## Central carbon metabolites in human SGBS adipocytes differentiated with DINCH, MINCH or rosiglitazone under PPARG blockade

SGBS cells are a human preadipocyte strain that can be differentiated into fat cells in culture. Here they were differentiated for 12 days while PPARG, the master regulator of adipogenesis, was blocked with the irreversible antagonist GW9662. Alongside GW9662, they received either nothing further, the plasticizer DINCH, its primary metabolite MINCH (both 10 µM), or the PPARG agonist rosiglitazone during the first four days. Polar metabolites from glycolysis, the pentose phosphate pathway, the TCA cycle and lipogenesis were measured in cell extracts by targeted LC-MS.

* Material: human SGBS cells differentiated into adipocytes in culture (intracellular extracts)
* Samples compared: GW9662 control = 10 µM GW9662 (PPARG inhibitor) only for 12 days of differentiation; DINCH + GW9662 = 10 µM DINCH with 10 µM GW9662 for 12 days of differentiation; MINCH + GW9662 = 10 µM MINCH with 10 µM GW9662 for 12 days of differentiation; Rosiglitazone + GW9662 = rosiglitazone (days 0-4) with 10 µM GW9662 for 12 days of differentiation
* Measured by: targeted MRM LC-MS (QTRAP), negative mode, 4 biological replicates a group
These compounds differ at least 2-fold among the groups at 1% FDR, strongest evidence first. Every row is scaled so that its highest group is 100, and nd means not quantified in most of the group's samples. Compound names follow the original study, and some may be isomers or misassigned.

name	GW9662 control	DINCH + GW9662	MINCH + GW9662	Rosiglitazone + GW9662
Malonyl-CoA	18	58	100	58
Glycerol 3-phosphate	33	41	41	100
Phosphoenolpyruvic acid	47	38	32	100
3-Phosphoglyceric acid	47	41	37	100
Pyruvic acid	77	49	76	100
Fumaric acid	55	58	46	100

Lower glycolytic intermediates (phosphoenolpyruvate, 3-phosphoglycerate) and the glycolysis-branch metabolite glycerol 3-phosphate, along with pyruvate and fumarate, peak in the rosiglitazone group, consistent with some residual drive toward the adipocyte program despite PPARG blockade. Malonyl-CoA, the committed substrate of fatty acid synthesis, is highest with MINCH and lowest in the GW9662-only control. Because GW9662 limits differentiation, these cells are expected to be less adipocyte-like than cultures differentiated by the standard protocol. The four replicates per group are repeat cultures of one cell strain derived from a single donor, so they capture technical and culture variation rather than variation between people.